Human small intestinal neuroendocrine tumours: microdissected tumour-cell and stromal compartments of primary tumours and mesenteric metastases

Small intestinal neuroendocrine tumours arise from hormone-producing enteroendocrine cells of the gut lining. They often spread to mesenteric lymph nodes, where they can provoke a dense fibrotic reaction, known as mesenteric fibrosis, that is hard to assess before surgery. Tumour cells and the surrounding stroma were cut separately by laser capture microdissection from tissue sections of paired primary tumours and mesenteric metastases. The proteins were digested and measured by label-free LC-MS/MS with spectral counting.

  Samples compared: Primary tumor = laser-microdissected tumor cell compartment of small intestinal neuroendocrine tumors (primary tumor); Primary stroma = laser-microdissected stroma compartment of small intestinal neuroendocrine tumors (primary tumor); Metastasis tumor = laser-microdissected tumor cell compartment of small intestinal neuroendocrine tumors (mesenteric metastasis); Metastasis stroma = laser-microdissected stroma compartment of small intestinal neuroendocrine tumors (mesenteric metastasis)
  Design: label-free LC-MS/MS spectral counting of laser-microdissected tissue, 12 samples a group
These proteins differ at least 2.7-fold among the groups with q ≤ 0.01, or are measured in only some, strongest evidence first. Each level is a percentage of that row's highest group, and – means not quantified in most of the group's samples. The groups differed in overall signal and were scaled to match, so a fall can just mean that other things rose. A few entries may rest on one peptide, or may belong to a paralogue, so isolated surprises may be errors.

Gene	Protein id	Protein	Primary tumor	Primary stroma	Metastasis tumor	Metastasis stroma
FLNA	P21333	Filamin-A	<1	100	<1	49
EMILIN1	Q9Y6C2	EMILIN-1	2	100	3	94
TAGLN	Q01995	Transgelin	2	100	3	70
FBN1	P35555	Fibrillin-1	1	100	1	88
TPM1	P09493	Tropomyosin alpha-1 chain	2	100	3	50
COL6A1	P12109	Collagen alpha-1(VI) chain	2	100	3	72
COL5A1	P20908	Collagen alpha-1(V) chain	2	81	2	100
VCL	P18206	Vinculin	6	100	6	48
COL6A2	P12110	Collagen alpha-2(VI) chain	2	100	5	77
COL6A3	P12111	Collagen alpha-3(VI) chain	3	100	3	63
SORBS1	Q9BX66	Sorbin and SH3 domain-containing protein 1	3	100	–	11
C3	P01024	Complement C3	3	54	5	100
AHNAK	Q09666	Neuroblast differentiation-associated protein AHNAK	6	100	3	79
HSPG2	P98160	Basement membrane-specific heparan sulfate proteoglycan core protein	–	100	2	63
TLN1	Q9Y490	Talin-1	8	100	8	52
PRELP	P51888	Prolargin	4	56	4	100
COL1A2	P08123	Collagen alpha-2(I) chain	4	60	6	100
COL1A1	P02452	Collagen alpha-1(I) chain	5	61	7	100
H1-3	P16402	Histone H1.3	6	98	8	100
ANXA1	P04083	Annexin A1	6	58	–	100
COL3A1	P02461	Collagen alpha-1(III) chain	6	93	7	100
COL4A2	P08572	Collagen alpha-2(IV) chain	–	100	4	86
TGFBI	Q15582	Transforming growth factor-beta-induced protein ig-h3	–	100	2	88
COL4A1	P02462	Collagen alpha-1(IV) chain	6	100	8	83
COL5A2	P05997	Collagen alpha-2(V) chain	7	100	7	97
GSN	P06396	Gelsolin	5	91	5	100
ANXA2	P07355	Annexin A2	–	63	5	100
VIM	P08670	Vimentin	6	82	5	100
LPP	Q93052	Lipoma-preferred partner	6	100	6	19
LGALS1	P09382	Galectin-1	–	100	7	70
ACTN1	P12814	Alpha-actinin-1	12	100	10	52
MACROH2A2	Q9P0M6	Core histone macro-H2A.2	88	10	100	14
CALD1	Q05682	Caldesmon	14	100	12	51
DES	P17661	Desmin	2	100	–	6
LUM	P51884	Lumican	7	74	9	100
NUMA1	Q14980	Nuclear mitotic apparatus protein 1	90	11	100	–
MYL6	P60660	Myosin light polypeptide 6	25	100	21	83
IGKC	P01834	Immunoglobulin kappa constant	12	59	19	100
ALB	P02768	Albumin	12	51	16	100
IGHG1	P01857	Immunoglobulin heavy constant gamma 1	7	51	15	100
MYH9	P35579	Myosin-9	24	71	25	100
HPX	P02790	Hemopexin	9	56	15	100
TPM4	P67936	Tropomyosin alpha-4 chain	10	30	12	100
MYO1C	O00159	Unconventional myosin-Ic	13	100	15	78
CORO1C	Q9ULV4	Coronin-1C	7	100	–	37
TF	P02787	Serotransferrin	14	64	19	100
MYH10	P35580	Myosin-10	9	19	5	100
IGHA1	P01876	Immunoglobulin heavy constant alpha 1	11	63	15	100
HSPB1	P04792	Heat shock protein beta-1	12	100	13	66
FLNC	Q14315	Filamin-C	–	100	–	4
AMBP	P02760	Protein AMBP	–	59	9	100
A2M	P01023	Alpha-2-macroglobulin	–	42	8	100
DPYSL3	Q14195	Dihydropyrimidinase-related protein 3	9	100	11	96
PARP1	P09874	Poly [ADP-ribose] polymerase 1	79	24	100	21
HNRNPM	P52272	Heterogeneous nuclear ribonucleoprotein M	89	18	100	31
CSRP1	P21291	Cysteine and glycine-rich protein 1	19	100	21	57
HNRNPK	P61978	Heterogeneous nuclear ribonucleoprotein K	97	28	100	45
ANXA6	P08133	Annexin A6	28	100	26	70
TPM2	P07951	Tropomyosin beta chain	–	100	–	11
IGHG2	P01859	Immunoglobulin heavy constant gamma 2	6	61	17	100
COL14A1	Q05707	Collagen alpha-1(XIV) chain	–	26	–	100
COL2A1	P02458	Collagen alpha-1(II) chain	–	76	11	100
H2AC11/H2AC7/H2AC20/…	P0C0S8	Histone H2A type 1	5	100	–	9
PLEC	Q15149	Plectin	29	100	31	84
DHX9	Q08211	ATP-dependent RNA helicase A	78	26	100	48
ACTN4	O43707	Alpha-actinin-4	21	100	28	87
HBA1	P69905	Hemoglobin subunit alpha	14	42	26	100
ILF3	Q12906	Interleukin enhancer-binding factor 3	86	23	100	37
KRT18	P05783	Keratin, type I cytoskeletal 18	100	22	89	34
VCAN	P13611	Versican core protein	–	47	9	100
HNRNPU	Q00839	Heterogeneous nuclear ribonucleoprotein U	91	33	100	38
PFN1	P07737	Profilin-1	34	100	37	87
KRT8	P05787	Keratin, type II cytoskeletal 8	100	31	93	30
HBB	P68871	Hemoglobin subunit beta	19	71	30	100
SYNPO2	Q9UMS6	Synaptopodin-2	–	100	–	12
APOA1	P02647	Apolipoprotein A-I	30	67	15	100
FLNB	O75369	Filamin-B	97	21	100	88
PDLIM7	Q9NR12	PDZ and LIM domain protein 7	–	100	–	34
GANAB	Q14697	Neutral alpha-glucosidase AB	85	28	100	44
MYH11	P35749	Myosin-11	–	100	–	25
NONO	Q15233	Non-POU domain-containing octamer-binding protein	92	26	100	37
SPTAN1	Q13813	Spectrin alpha chain, non-erythrocytic 1	92	27	100	85
ATP1A1	P05023	Sodium/potassium-transporting ATPase subunit alpha-1	95	25	100	60
YWHAE	P62258	14-3-3 protein epsilon	98	56	100	25
PRDX6	P30041	Peroxiredoxin-6	32	87	33	100
DYNC1H1	Q14204	Cytoplasmic dynein 1 heavy chain 1	96	31	100	26
TUBB	P07437	Tubulin beta chain	17	84	16	100
TPSB2/TPSAB1	P20231	Tryptase beta-2	18	100	–	42
VIL1	P09327	Villin-1	100	21	89	–
PGM5	Q15124	Phosphoglucomutase-like protein 5	–	100	–	15
ACTB/ACTG1	P60709	Actin, cytoplasmic 1	36	100	37	97
MYL12B/MYL12A	O14950	Myosin regulatory light chain 12B	15	83	19	100
HNRNPR	O43390	Heterogeneous nuclear ribonucleoprotein R	87	37	100	36
COL16A1	Q07092	Collagen alpha-1(XVI) chain	–	25	–	100
TUBA1B/TUBA1A	P68363	Tubulin alpha-1B chain	47	100	27	99
KRT19	P08727	Keratin, type I cytoskeletal 19	90	25	100	17
TNS1	Q9HBL0	Tensin-1	–	100	–	34
DSP	P15924	Desmoplakin	70	–	100	21
SCGN	O76038	Secretagogin	100	35	79	56
THBS1	P07996	Thrombospondin-1	–	15	–	100
WDR1	O75083	WD repeat-containing protein 1	35	100	34	82
HSP90AB1	P08238	Heat shock protein HSP 90-beta	75	37	100	28
AEBP1	Q8IUX7	Adipocyte enhancer-binding protein 1	–	27	–	100
PCSK1	P29120	Neuroendocrine convertase 1	100	32	93	38
PALLD	Q8WX93	Palladin	–	100	–	31

Extracellular matrix proteins peak in the two stromal compartments and are low in the tumour-cell compartments: fibrillin-1, EMILIN-1, perlecan and collagens of types I, III, IV, V and VI. Primary-tumour stroma is also rich in smooth-muscle and focal-adhesion proteins such as transgelin, tropomyosin, vinculin, talin, SORBS1 and synaptopodin-2, which likely reflects the muscular bowel wall that these tumours infiltrate. Metastasis stroma has relatively more collagen I, prolargin and blood-borne proteins such as hemopexin and complement C3.